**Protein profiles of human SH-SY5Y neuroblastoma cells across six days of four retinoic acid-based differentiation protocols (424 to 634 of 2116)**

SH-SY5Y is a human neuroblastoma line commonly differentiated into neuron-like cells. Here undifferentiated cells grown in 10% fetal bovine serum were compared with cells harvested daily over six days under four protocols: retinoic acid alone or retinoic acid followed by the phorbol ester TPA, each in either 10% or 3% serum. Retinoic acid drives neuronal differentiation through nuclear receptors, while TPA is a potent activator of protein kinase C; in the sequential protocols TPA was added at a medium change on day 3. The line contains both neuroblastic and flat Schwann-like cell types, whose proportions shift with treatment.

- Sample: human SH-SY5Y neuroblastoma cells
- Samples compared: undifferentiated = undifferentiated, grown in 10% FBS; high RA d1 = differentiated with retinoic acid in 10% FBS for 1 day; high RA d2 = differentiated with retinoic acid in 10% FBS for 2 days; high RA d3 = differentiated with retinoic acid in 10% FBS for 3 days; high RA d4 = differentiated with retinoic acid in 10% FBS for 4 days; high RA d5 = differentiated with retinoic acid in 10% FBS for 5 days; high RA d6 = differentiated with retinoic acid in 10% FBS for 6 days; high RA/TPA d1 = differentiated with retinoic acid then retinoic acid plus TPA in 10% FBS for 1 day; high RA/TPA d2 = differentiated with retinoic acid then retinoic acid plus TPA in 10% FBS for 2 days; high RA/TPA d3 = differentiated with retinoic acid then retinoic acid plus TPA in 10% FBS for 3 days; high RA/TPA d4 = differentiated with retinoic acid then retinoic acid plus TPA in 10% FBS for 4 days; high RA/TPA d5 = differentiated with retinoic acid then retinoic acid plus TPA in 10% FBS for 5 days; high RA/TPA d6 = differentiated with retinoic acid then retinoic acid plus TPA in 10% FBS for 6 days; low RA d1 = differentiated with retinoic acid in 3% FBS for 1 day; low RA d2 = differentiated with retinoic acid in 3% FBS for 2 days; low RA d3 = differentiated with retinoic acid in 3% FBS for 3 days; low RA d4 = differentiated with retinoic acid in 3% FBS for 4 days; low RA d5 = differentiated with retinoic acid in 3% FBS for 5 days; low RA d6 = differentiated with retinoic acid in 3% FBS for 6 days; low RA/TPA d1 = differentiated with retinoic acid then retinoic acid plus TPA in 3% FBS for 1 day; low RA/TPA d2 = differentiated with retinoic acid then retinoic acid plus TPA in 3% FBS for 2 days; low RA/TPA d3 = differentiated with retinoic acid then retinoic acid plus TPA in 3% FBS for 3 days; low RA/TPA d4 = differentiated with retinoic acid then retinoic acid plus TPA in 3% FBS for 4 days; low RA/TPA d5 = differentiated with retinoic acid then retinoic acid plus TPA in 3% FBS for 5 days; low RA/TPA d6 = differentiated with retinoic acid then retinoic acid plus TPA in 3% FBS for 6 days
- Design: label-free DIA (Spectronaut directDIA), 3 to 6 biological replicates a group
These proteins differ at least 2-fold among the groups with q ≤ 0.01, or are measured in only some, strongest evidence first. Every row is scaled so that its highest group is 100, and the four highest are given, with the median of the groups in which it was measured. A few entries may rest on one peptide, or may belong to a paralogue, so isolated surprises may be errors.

| gene name | levels |
| --- | --- |
| GNG5 | low RA d1 (100), high RA/TPA d6 (95), high RA d1 (94), undifferentiated (85), median of 25 (49) |
| TWIST1 | undifferentiated (100), high RA d3 (95), high RA d2 (79), high RA/TPA d2 (76), median of 25 (55) |
| CXADR | low RA d6 (100), high RA d6 (85), low RA d5 (75), low RA d3 (65), median of 25 (51) |
| LUC7L3 | undifferentiated (100), high RA d1 (97), low RA d1 (94), high RA/TPA d1 (86), median of 25 (71) |
| RNF114 | undifferentiated (100), high RA d1 (87), high RA/TPA d1 (81), high RA d2 (75), median of 25 (55) |
| NCAPD2 | undifferentiated (100), high RA d1 (98), high RA/TPA d2 (89), high RA d2 (86), median of 25 (68) |
| RNPEP | high RA/TPA d4 (100), high RA/TPA d3 (100), low RA/TPA d6 (98), low RA/TPA d4 (94), median of 25 (80) |
| MBOAT7 | high RA/TPA d6 (100), high RA d3 (87), high RA d6 (85), high RA d5 (74), median of 25 (32) |
| SIPA1L2 | low RA d5 (100), low RA d6 (100), low RA d4 (70), high RA d6 (62), median of 25 (40) |
| MCM4 | undifferentiated (100), high RA d1 (98), high RA/TPA d1 (85), low RA d6 (83), median of 25 (70) |
| NUDC | undifferentiated (100), high RA/TPA d4 (94), high RA/TPA d1 (86), high RA d1 (86), median of 25 (74) |
| MARCKSL1 | low RA/TPA d1 (100), undifferentiated (88), low RA d1 (87), low RA d2 (85), median of 25 (67) |
| LGALS3 | high RA/TPA d6 (100), high RA/TPA d5 (75), low RA/TPA d6 (72), low RA/TPA d4 (55), median of 25 (29) |
| CLMN | high RA d6 (100), high RA d5 (92), high RA d4 (89), high RA/TPA d2 (63), median of 20 (44) |
| DNAAF5 | high RA d1 (100), undifferentiated (97), low RA d1 (92), high RA/TPA d1 (91), median of 25 (54) |
| FAM234A | high RA d3 (100), high RA d6 (98), low RA d3 (75), high RA/TPA d2 (74), median of 25 (46) |
| SLC16A1 | high RA d3 (100), high RA/TPA d2 (95), low RA d1 (91), high RA d6 (88), median of 25 (68) |
| SERPINH1 | high RA d4 (100), high RA d5 (72), high RA d6 (68), high RA/TPA d5 (63), median of 25 (46) |
| MCM6 | high RA d1 (100), undifferentiated (95), low RA d6 (87), high RA/TPA d1 (81), median of 25 (65) |
| RAB3C | high RA/TPA d6 (100), high RA/TPA d5 (89), low RA/TPA d5 (66), high RA d6 (64), median of 25 (46) |
| DBH | low RA/TPA d5 (100), high RA d6 (83), low RA/TPA d6 (82), low RA/TPA d3 (81), median of 25 (64) |
| LYN | low RA d1 (100), high RA d6 (91), high RA d3 (85), high RA/TPA d2 (80), median of 25 (65) |
| UCK2 | high RA/TPA d1 (100), undifferentiated (95), high RA d1 (68), low RA/TPA d1 (64), median of 25 (50) |
| SPC24 | high RA d1 (100), undifferentiated (100), high RA/TPA d1 (96), low RA d5 (88), median of 25 (71) |
| PPIB | high RA/TPA d6 (100), high RA/TPA d5 (98), low RA/TPA d6 (88), low RA/TPA d5 (88), median of 25 (56) |
| ZC3H15 | low RA d2 (100), high RA d2 (98), undifferentiated (87), low RA d1 (87), median of 25 (45) |
| ACSF2 | high RA/TPA d6 (100), high RA d6 (89), low RA/TPA d6 (81), high RA/TPA d3 (73), median of 25 (55) |
| SPC25 | high RA/TPA d1 (100), high RA d1 (88), high RA/TPA d2 (85), low RA/TPA d1 (85), median of 25 (69) |
| POLR1F | high RA d1 (100), undifferentiated (82), high RA d5 (77), low RA d1 (71), median of 25 (55) |
| CPXM1 | low RA d6 (100), high RA/TPA d6 (99), low RA/TPA d6 (97), high RA/TPA d5 (84), median of 25 (47) |
| DPP7 | high RA/TPA d6 (100), low RA/TPA d6 (97), high RA d6 (94), high RA/TPA d5 (78), median of 25 (69) |
| TMSB10 | low RA/TPA d1 (100), high RA/TPA d1 (79), low RA d4 (65), undifferentiated (63), median of 25 (27) |
| PDGFRB | high RA d3 (100), low RA/TPA d1 (94), low RA d1 (94), high RA/TPA d2 (84), median of 25 (60) |
| CD58 | high RA/TPA d6 (100), low RA/TPA d6 (83), low RA/TPA d5 (82), high RA d6 (82), median of 25 (46) |
| DCAF16 | undifferentiated (100), high RA/TPA d1 (85), low RA/TPA d2 (81), low RA/TPA d1 (75), median of 25 (55) |
| TMEM87B | high RA/TPA d4 (100), high RA/TPA d5 (84), low RA/TPA d4 (83), low RA d2 (68), median of 25 (43) |
| H6PD | high RA d6 (100), high RA/TPA d6 (96), high RA/TPA d5 (80), low RA/TPA d6 (79), median of 25 (62) |
| ATP2B3 | low RA d6 (100), low RA d3 (87), high RA d6 (86), high RA d3 (82), median of 25 (50) |
| MAPT | low RA/TPA d6 (100), low RA/TPA d3 (85), low RA/TPA d5 (80), low RA d5 (80), median of 25 (62) |
| CCS | low RA/TPA d6 (100), high RA/TPA d6 (94), high RA/TPA d5 (87), low RA/TPA d4 (84), median of 25 (63) |
| STEEP1 | low RA d5 (100), low RA d6 (87), high RA/TPA d1 (77), low RA/TPA d1 (76), median of 25 (49) |
| FAM162A | high RA d3 (100), high RA/TPA d2 (36), high RA d2 (31), high RA d1 (23), median of 25 (15) |
| SEPTIN6 | low RA/TPA d6 (100), low RA/TPA d5 (99), low RA/TPA d3 (98), low RA d5 (98), median of 25 (84) |
| APEH | low RA/TPA d6 (100), high RA/TPA d6 (92), low RA/TPA d5 (90), low RA/TPA d3 (86), median of 25 (75) |
| TMEM51 | low RA/TPA d2 (100), high RA d2 (92), low RA d2 (92), low RA d6 (91), median of 24 (76) |
| BCAT1 | undifferentiated (100), high RA/TPA d1 (100), low RA d1 (88), low RA/TPA d1 (86), median of 25 (71) |
| NAB2 | high RA/TPA d4 (100), low RA/TPA d4 (86), high RA/TPA d1 (73), low RA/TPA d1 (59), median of 25 (43) |
| STBD1 | high RA/TPA d6 (100), high RA d3 (75), high RA/TPA d5 (74), low RA/TPA d5 (65), median of 25 (48) |
| SPTLC2 | high RA d6 (100), high RA/TPA d6 (98), high RA/TPA d5 (86), high RA d5 (85), median of 25 (54) |
| CTNNB1 | low RA/TPA d5 (100), high RA/TPA d6 (95), high RA/TPA d5 (94), low RA/TPA d4 (93), median of 25 (68) |
| MAD2L1 | undifferentiated (100), high RA d1 (94), high RA/TPA d1 (90), high RA d2 (79), median of 25 (62) |
| RBMS1 | high RA/TPA d4 (100), low RA/TPA d4 (97), high RA/TPA d5 (94), low RA/TPA d5 (84), median of 25 (52) |
| SLC1A4 | low RA/TPA d1 (100), high RA d6 (100), low RA d1 (87), high RA d1 (83), median of 25 (57) |
| ELP1 | undifferentiated (100), low RA/TPA d1 (93), high RA/TPA d1 (92), low RA/TPA d2 (86), median of 25 (70) |
| PTPRB | high RA/TPA d5 (100), undifferentiated (94), high RA/TPA d4 (81), high RA/TPA d6 (73), median of 25 (50) |
| RTF1 | undifferentiated (100), high RA d1 (77), low RA d1 (72), low RA/TPA d3 (71), median of 25 (63) |
| AURKB | high RA d1 (100), high RA/TPA d1 (86), high RA d6 (82), undifferentiated (76), median of 25 (58) |
| WDR44 | high RA/TPA d4 (100), high RA/TPA d5 (95), high RA/TPA d6 (95), low RA/TPA d6 (87), median of 25 (61) |
| DMTN | low RA d2 (100), low RA/TPA d3 (94), low RA d3 (87), high RA d2 (83), median of 24 (62) |
| TXNRD1 | high RA d4 (100), high RA/TPA d4 (99), high RA/TPA d1 (96), high RA/TPA d3 (93), median of 25 (74) |
| SHTN1 | low RA/TPA d6 (100), low RA/TPA d5 (94), low RA/TPA d4 (86), low RA d4 (82), median of 25 (68) |
| GRN | high RA/TPA d6 (100), low RA d6 (78), high RA/TPA d5 (76), high RA d6 (73), median of 25 (51) |
| CADM1 | high RA d3 (100), high RA d2 (98), high RA/TPA d2 (91), low RA d1 (89), median of 25 (66) |
| CDK2 | high RA/TPA d1 (100), high RA d1 (99), low RA/TPA d3 (91), low RA/TPA d1 (88), median of 25 (74) |
| ADSS2 | undifferentiated (100), high RA/TPA d1 (83), high RA d1 (82), low RA/TPA d1 (78), median of 25 (64) |
| PPID | undifferentiated (100), low RA d1 (83), high RA d1 (80), high RA d2 (76), median of 25 (69) |
| SERPINI1 | high RA/TPA d6 (100), low RA/TPA d6 (68), high RA/TPA d5 (61), high RA d3 (52), median of 22 (25) |
| CPD | low RA d6 (100), low RA d5 (93), high RA d6 (90), high RA d5 (78), median of 25 (63) |
| SDF2L1 | high RA/TPA d5 (100), high RA/TPA d6 (90), low RA/TPA d5 (87), low RA/TPA d6 (86), median of 25 (62) |
| SYNGR3 | high RA/TPA d6 (100), high RA/TPA d5 (86), low RA d6 (85), low RA/TPA d5 (84), median of 25 (64) |
| IVNS1ABP | undifferentiated (100), high RA d2 (83), high RA/TPA d4 (80), high RA d1 (78), median of 25 (64) |
| RBP1 | low RA d5 (100), low RA/TPA d3 (100), low RA d6 (96), low RA d4 (95), median of 25 (57) |
| CD44 | high RA/TPA d4 (100), high RA d5 (91), low RA/TPA d4 (72), high RA/TPA d1 (68), median of 25 (39) |
| PRCP | high RA d6 (100), high RA/TPA d6 (79), high RA d4 (78), high RA d5 (77), median of 25 (57) |
| TFB1M | high RA d6 (100), low RA d6 (78), high RA d2 (70), high RA/TPA d2 (65), median of 25 (51) |
| AHNAK2 | high RA d6 (100), high RA d5 (93), high RA d4 (55), high RA/TPA d6 (53), median of 25 (41) |
| KIF26B | high RA/TPA d5 (100), low RA/TPA d5 (100), high RA d4 (95), high RA/TPA d6 (95), median of 25 (62) |
| RTN1 | high RA/TPA d6 (100), low RA d6 (85), low RA/TPA d6 (85), high RA d6 (82), median of 25 (57) |
| SGSH | high RA d6 (100), high RA/TPA d6 (97), low RA/TPA d6 (95), low RA d6 (83), median of 25 (68) |
| DDX5 | high RA d5 (100), high RA d1 (97), high RA/TPA d4 (92), high RA/TPA d5 (86), median of 25 (68) |
| VAT1 | low RA/TPA d5 (100), low RA/TPA d6 (100), low RA/TPA d3 (97), high RA/TPA d5 (89), median of 25 (74) |
| QPRT | low RA d4 (100), low RA d5 (91), low RA/TPA d3 (90), low RA d6 (88), median of 25 (68) |
| HAGH | low RA/TPA d6 (100), low RA/TPA d5 (89), high RA/TPA d6 (86), low RA d6 (82), median of 25 (62) |
| TOP2A | high RA d6 (100), high RA d5 (91), low RA d6 (88), high RA d3 (86), median of 25 (52) |
| PDIA4 | high RA/TPA d6 (100), high RA/TPA d5 (94), high RA d6 (85), low RA/TPA d5 (80), median of 25 (59) |
| FTH1 | high RA d1 (100), undifferentiated (96), high RA/TPA d1 (85), high RA d4 (83), median of 25 (55) |
| HID1 | low RA d6 (100), high RA/TPA d6 (98), low RA/TPA d6 (95), high RA d6 (91), median of 25 (78) |
| NUF2 | high RA d1 (100), low RA d6 (96), high RA/TPA d1 (82), high RA d2 (81), median of 25 (69) |
| FARP1 | high RA d6 (100), low RA d6 (87), low RA d5 (84), high RA/TPA d2 (77), median of 25 (63) |
| NOP16 | undifferentiated (100), high RA d1 (92), low RA d1 (83), high RA/TPA d1 (77), median of 25 (58) |
| G3BP1 | undifferentiated (100), high RA/TPA d1 (99), high RA d1 (87), low RA/TPA d1 (84), median of 25 (62) |
| IGF1R | high RA/TPA d6 (100), low RA/TPA d6 (80), high RA d6 (73), low RA/TPA d5 (68), median of 25 (42) |
| HMGCL | high RA d4 (100), high RA d6 (97), high RA/TPA d6 (90), high RA/TPA d5 (80), median of 25 (66) |
| RCN3 | high RA/TPA d6 (100), high RA/TPA d5 (88), low RA/TPA d5 (70), high RA d6 (67), median of 25 (50) |
| B3GAT3 | high RA d6 (100), high RA d5 (65), high RA/TPA d6 (62), high RA/TPA d5 (50), median of 25 (37) |
| CNN2 | high RA/TPA d3 (100), high RA d4 (98), high RA d2 (95), high RA/TPA d4 (92), median of 25 (75) |
| NCAM1 | high RA d6 (100), high RA d3 (100), low RA d5 (96), low RA d6 (88), median of 25 (64) |
| BSG | high RA d6 (100), low RA d1 (95), high RA d3 (90), low RA/TPA d1 (84), median of 25 (69) |
| MTHFD1 | undifferentiated (100), high RA d1 (84), low RA d1 (79), low RA d2 (77), median of 25 (68) |
| SSBP2 | low RA/TPA d4 (100), low RA/TPA d6 (99), high RA/TPA d6 (87), low RA/TPA d5 (76), median of 25 (44) |
| TRIP13 | undifferentiated (100), high RA/TPA d1 (88), high RA d2 (83), high RA/TPA d3 (81), median of 25 (72) |
| ATP2B4 | high RA d6 (100), low RA d6 (90), high RA/TPA d6 (75), high RA d3 (72), median of 25 (47) |
| SLC25A22 | high RA/TPA d6 (100), low RA/TPA d6 (97), low RA/TPA d5 (91), high RA/TPA d5 (89), median of 25 (67) |
| RB1 | high RA d1 (100), high RA d2 (73), undifferentiated (68), high RA/TPA d1 (68), median of 25 (54) |
| IGSF1 | high RA/TPA d6 (100), high RA d6 (67), high RA/TPA d5 (65), high RA/TPA d4 (61), median of 13 (47) |
| METAP2 | low RA/TPA d2 (100), low RA d1 (100), low RA d4 (98), high RA/TPA d1 (92), median of 25 (62) |
| MAK16 | undifferentiated (100), low RA d1 (92), low RA/TPA d1 (87), high RA/TPA d1 (84), median of 25 (62) |
| PRKD3 | high RA/TPA d4 (100), high RA/TPA d5 (94), low RA/TPA d6 (85), high RA/TPA d6 (81), median of 25 (41) |
| PGS1 | high RA d6 (100), low RA d6 (91), high RA/TPA d5 (85), high RA/TPA d6 (78), median of 25 (49) |
| AK6 | high RA/TPA d1 (100), low RA/TPA d1 (57), undifferentiated (44), low RA d1 (43), median of 22 (25) |
| GGH | low RA d6 (100), low RA/TPA d6 (97), high RA d6 (96), high RA/TPA d6 (90), median of 25 (70) |
| IPO4 | undifferentiated (100), high RA/TPA d1 (80), low RA d1 (77), low RA/TPA d1 (76), median of 25 (59) |
| CCDC83 | high RA d3 (100), low RA d1 (77), high RA/TPA d2 (75), high RA d6 (73), median of 25 (52) |
| DCTPP1 | undifferentiated (100), high RA/TPA d1 (98), high RA d1 (96), low RA/TPA d1 (82), median of 25 (64) |
| PLEC | high RA/TPA d6 (100), high RA/TPA d5 (87), high RA d6 (74), low RA/TPA d5 (69), median of 25 (57) |
| GCA | low RA/TPA d3 (100), low RA/TPA d6 (95), low RA/TPA d4 (92), low RA d6 (86), median of 25 (71) |
| TMF1 | low RA/TPA d1 (100), high RA d4 (96), high RA/TPA d4 (92), low RA/TPA d4 (88), median of 25 (67) |
| ATP1A3 | high RA d6 (100), high RA d3 (98), low RA d5 (90), high RA/TPA d2 (90), median of 25 (74) |
| SMARCC1 | high RA d1 (100), undifferentiated (93), low RA d1 (89), high RA/TPA d1 (79), median of 25 (64) |
| CSDE1 | undifferentiated (100), high RA d1 (90), high RA/TPA d4 (88), high RA/TPA d1 (88), median of 25 (65) |
| CAT | low RA d2 (100), high RA d2 (91), low RA d3 (90), low RA/TPA d1 (86), median of 25 (74) |
| CKS1B | high RA/TPA d1 (100), undifferentiated (97), low RA/TPA d1 (68), high RA d1 (67), median of 25 (55) |
| STMN1 | undifferentiated (100), low RA/TPA d3 (93), low RA/TPA d1 (86), high RA/TPA d1 (85), median of 25 (74) |
| STX6 | high RA/TPA d6 (100), high RA/TPA d5 (91), high RA/TPA d4 (83), low RA/TPA d4 (72), median of 25 (58) |
| COX20 | high RA d3 (100), high RA/TPA d2 (52), high RA d6 (45), high RA d5 (36), median of 25 (27) |
| CTSB | high RA d4 (100), high RA d6 (89), high RA/TPA d3 (79), high RA d5 (77), median of 25 (55) |
| JAK1 | high RA d6 (100), low RA d5 (76), high RA d5 (74), low RA d3 (73), median of 25 (50) |
| GLB1 | high RA d6 (100), high RA/TPA d6 (99), low RA/TPA d6 (89), low RA d5 (85), median of 25 (72) |
| SYT11 | low RA d6 (100), high RA d6 (99), low RA/TPA d4 (91), high RA d5 (84), median of 25 (65) |
| GLIPR2 | high RA d6 (100), low RA d6 (83), high RA/TPA d6 (73), low RA d5 (72), median of 25 (50) |
| ACP2 | high RA d6 (100), low RA d5 (88), low RA d6 (87), low RA/TPA d5 (80), median of 25 (65) |
| NAPB | low RA d6 (100), low RA/TPA d3 (93), low RA/TPA d6 (91), low RA d5 (88), median of 25 (69) |
| CKAP5 | low RA d6 (100), high RA/TPA d5 (79), high RA/TPA d6 (78), high RA d6 (76), median of 25 (47) |
| VASN | low RA d1 (100), high RA/TPA d2 (94), high RA d2 (86), high RA d1 (80), median of 25 (54) |
| PPDPF | high RA/TPA d5 (100), high RA d1 (93), high RA d5 (83), low RA d6 (83), median of 25 (70) |
| MKKS | high RA d6 (100), high RA d3 (99), high RA d4 (82), high RA/TPA d6 (81), median of 25 (66) |
| PNP | undifferentiated (100), high RA/TPA d4 (95), low RA/TPA d1 (93), low RA/TPA d2 (92), median of 25 (76) |
| TXNIP | high RA/TPA d3 (100), high RA d6 (87), high RA/TPA d2 (85), undifferentiated (74), median of 24 (46) |
| SLC25A24 | high RA d6 (100), low RA d6 (86), low RA d5 (84), high RA/TPA d6 (82), median of 25 (70) |
| AIP | undifferentiated (100), high RA/TPA d1 (83), low RA/TPA d1 (83), high RA/TPA d4 (82), median of 25 (67) |
| SMARCAD1 | high RA d1 (100), undifferentiated (94), high RA/TPA d4 (92), high RA/TPA d1 (81), median of 25 (65) |
| ITGA4 | high RA d6 (100), high RA/TPA d2 (85), high RA d5 (84), high RA d4 (83), median of 23 (49) |
| GDI1 | low RA d4 (100), low RA d5 (97), low RA/TPA d6 (95), low RA/TPA d3 (90), median of 25 (77) |
| RNASET2 | low RA d6 (100), high RA/TPA d6 (99), low RA/TPA d5 (92), high RA d6 (91), median of 25 (60) |
| SEZ6L2 | low RA/TPA d6 (100), low RA/TPA d5 (98), high RA/TPA d6 (97), high RA/TPA d5 (92), median of 25 (64) |
| PRR11 | high RA/TPA d5 (100), high RA d1 (84), low RA d6 (76), low RA/TPA d5 (72), median of 25 (54) |
| APP | high RA d6 (100), high RA/TPA d6 (90), low RA/TPA d5 (82), high RA d5 (82), median of 25 (65) |
| SLC44A1 | high RA d3 (100), high RA d6 (93), low RA d5 (87), low RA d6 (84), median of 25 (57) |
| WASL | high RA/TPA d5 (100), high RA/TPA d6 (98), low RA/TPA d6 (89), low RA/TPA d5 (87), median of 25 (55) |
| SMPD4 | high RA d3 (100), low RA d1 (44), high RA d6 (29), low RA d6 (20), median of 25 (10) |
| ADAM22 | high RA d6 (100), high RA d5 (80), high RA/TPA d6 (71), high RA d3 (70), median of 25 (51) |
| SLC4A8 | high RA d6 (100), low RA d5 (76), low RA d6 (68), high RA/TPA d3 (55), median of 24 (29) |
| COA4 | low RA/TPA d1 (100), high RA/TPA d1 (90), low RA d1 (65), high RA/TPA d2 (63), median of 25 (40) |
| PDGFRA | high RA d6 (100), low RA d6 (75), low RA d5 (70), high RA/TPA d3 (69), median of 25 (39) |
| MAGED1 | high RA d1 (100), undifferentiated (87), high RA d5 (86), high RA d2 (77), median of 25 (61) |
| CDCA5 | high RA d1 (100), low RA d6 (81), low RA/TPA d4 (69), low RA d5 (65), median of 24 (46) |
| IL13RA2 | low RA/TPA d4 (100), high RA/TPA d4 (68), high RA/TPA d5 (30), high RA/TPA d6 (23), median of 9 (11) |
| XYLT1 | low RA d5 (100), low RA d6 (96), low RA/TPA d2 (77), low RA d4 (76), median of 24 (47) |
| STMN2 | undifferentiated (100), low RA/TPA d6 (71), low RA/TPA d5 (70), high RA/TPA d1 (64), median of 25 (55) |
| DNAJC7 | high RA d1 (100), undifferentiated (99), high RA d2 (85), low RA d1 (83), median of 25 (63) |
| DCHS1 | undifferentiated (100), high RA d5 (96), low RA d2 (92), low RA d5 (90), median of 25 (81) |
| WDHD1 | undifferentiated (100), high RA d1 (91), high RA/TPA d1 (75), high RA d2 (73), median of 25 (57) |
| KCTD15 | undifferentiated (100), high RA d1 (80), high RA/TPA d1 (78), low RA d1 (75), median of 25 (51) |
| PHGDH | low RA/TPA d1 (100), undifferentiated (86), low RA/TPA d3 (85), low RA d4 (84), median of 25 (75) |
| ADI1 | undifferentiated (100), low RA d1 (86), high RA/TPA d1 (85), low RA/TPA d1 (85), median of 25 (71) |
| RANBP1 | undifferentiated (100), low RA/TPA d1 (84), high RA/TPA d1 (79), low RA d1 (77), median of 25 (70) |
| H1-2 | undifferentiated (100), low RA/TPA d1 (84), low RA d1 (73), high RA d3 (73), median of 25 (57) |
| NOB1 | undifferentiated (100), high RA d1 (92), low RA d1 (76), high RA/TPA d1 (74), median of 25 (51) |
| RPS16 | undifferentiated (100), high RA/TPA d1 (71), low RA/TPA d1 (70), high RA d1 (67), median of 25 (54) |
| CST3 | high RA/TPA d6 (100), low RA/TPA d6 (98), low RA/TPA d5 (76), low RA/TPA d4 (69), median of 25 (41) |
| FZD7 | high RA d1 (100), low RA d5 (84), low RA d1 (84), high RA d3 (84), median of 25 (63) |
| POLA2 | undifferentiated (100), high RA d1 (98), high RA/TPA d1 (96), low RA d5 (84), median of 25 (61) |
| OTUD6A | high RA/TPA d5 (100), high RA/TPA d6 (82), high RA/TPA d4 (75), high RA d5 (70), median of 25 (41) |
| PTRH1 | high RA/TPA d6 (100), high RA d6 (91), low RA/TPA d5 (74), low RA/TPA d6 (70), median of 25 (48) |
| TAGLN2 | high RA/TPA d6 (100), high RA/TPA d5 (96), low RA/TPA d6 (95), low RA/TPA d5 (89), median of 25 (64) |
| NAF1 | undifferentiated (100), high RA/TPA d4 (90), high RA d1 (79), low RA d1 (78), median of 24 (41) |
| FLOT1 | high RA d6 (100), high RA/TPA d6 (80), high RA d3 (76), low RA d5 (75), median of 25 (61) |
| MTFP1 | high RA d3 (100), low RA/TPA d1 (85), high RA/TPA d1 (84), high RA/TPA d2 (75), median of 25 (45) |
| NOP2 | undifferentiated (100), low RA/TPA d1 (74), high RA d4 (72), low RA d1 (69), median of 25 (55) |
| MT-ATP8 | low RA/TPA d1 (100), high RA/TPA d1 (79), low RA d1 (79), high RA d1 (66), median of 25 (31) |
| HDAC9 | low RA d6 (100), high RA d1 (81), high RA d2 (75), high RA/TPA d5 (70), median of 25 (35) |
| TTYH3 | high RA d5 (100), high RA d1 (90), low RA d1 (87), low RA d5 (84), median of 25 (63) |
| NOSIP | high RA/TPA d4 (100), undifferentiated (98), low RA/TPA d4 (93), high RA/TPA d1 (92), median of 25 (72) |
| UTP6 | high RA d5 (100), high RA d6 (86), high RA/TPA d6 (75), high RA/TPA d5 (71), median of 25 (45) |
| CTSA | high RA d6 (100), high RA/TPA d6 (80), high RA d4 (75), high RA/TPA d5 (73), median of 25 (58) |
| EIF4A2 | high RA d4 (100), high RA/TPA d4 (96), low RA d4 (90), low RA/TPA d4 (88), median of 25 (68) |
| RALGAPB | high RA/TPA d6 (100), low RA d6 (89), high RA/TPA d5 (86), low RA/TPA d6 (82), median of 25 (51) |
| DLG5 | high RA/TPA d6 (100), high RA/TPA d5 (71), high RA/TPA d4 (55), low RA/TPA d6 (52), median of 25 (33) |
| GDPD1 | high RA d3 (100), high RA/TPA d6 (76), high RA/TPA d5 (59), low RA d5 (53), median of 25 (39) |
| FUCA1 | high RA/TPA d6 (100), high RA d6 (99), low RA/TPA d5 (89), high RA/TPA d5 (85), median of 25 (59) |
| PCYOX1 | high RA/TPA d6 (100), high RA d4 (96), low RA/TPA d6 (96), high RA d6 (95), median of 25 (74) |
| LRPAP1 | high RA/TPA d6 (100), high RA/TPA d5 (86), low RA/TPA d6 (74), high RA d6 (72), median of 25 (52) |
| GPT2 | low RA/TPA d1 (100), undifferentiated (72), high RA/TPA d1 (69), low RA d1 (65), median of 25 (44) |
| IGSF3 | high RA d6 (100), high RA d3 (78), low RA d6 (78), high RA/TPA d3 (73), median of 25 (53) |
| KIF3B | low RA/TPA d6 (100), high RA/TPA d6 (83), high RA/TPA d4 (79), high RA/TPA d5 (71), median of 25 (51) |
| WDR12 | undifferentiated (100), high RA/TPA d1 (88), low RA d1 (84), high RA d1 (83), median of 25 (59) |
| BCAR1 | low RA/TPA d5 (100), low RA/TPA d6 (100), high RA/TPA d5 (90), low RA d5 (85), median of 25 (54) |
| RPS25 | undifferentiated (100), high RA d1 (76), low RA/TPA d2 (72), low RA d2 (70), median of 25 (59) |
| TBX3 | high RA d1 (100), high RA/TPA d4 (84), high RA d4 (81), high RA/TPA d5 (70), median of 25 (37) |
| ZRANB2 | undifferentiated (100), high RA/TPA d4 (86), low RA/TPA d2 (85), low RA/TPA d6 (84), median of 25 (71) |
| CIZ1 | high RA d5 (100), high RA/TPA d5 (96), low RA/TPA d4 (90), high RA d1 (88), median of 25 (74) |
| COQ8A | high RA/TPA d6 (100), high RA d3 (84), low RA/TPA d6 (79), high RA d4 (78), median of 25 (61) |
| ITGB5 | high RA d6 (100), high RA d3 (79), low RA d5 (73), low RA d6 (68), median of 25 (44) |
| EIF3C | undifferentiated (100), high RA/TPA d1 (80), high RA d1 (79), low RA/TPA d1 (79), median of 25 (65) |
| EP400 | high RA d5 (100), high RA/TPA d6 (91), high RA d6 (81), high RA/TPA d5 (77), median of 24 (33) |
| HSD17B12 | high RA d3 (100), high RA d6 (72), low RA d3 (63), low RA d6 (59), median of 25 (41) |
| GTPBP4 | undifferentiated (100), high RA d5 (89), high RA d6 (75), low RA d6 (68), median of 25 (50) |
| POLR2F | low RA/TPA d3 (100), low RA/TPA d4 (91), high RA/TPA d3 (74), low RA d4 (69), median of 24 (42) |
| CYFIP2 | low RA d6 (100), low RA/TPA d6 (95), high RA/TPA d6 (93), high RA d6 (88), median of 25 (69) |
| RND3 | low RA d1 (100), high RA d1 (98), low RA/TPA d1 (90), low RA d2 (87), median of 25 (51) |
| FXN | low RA/TPA d1 (100), high RA d4 (74), low RA/TPA d3 (62), low RA d4 (58), median of 25 (31) |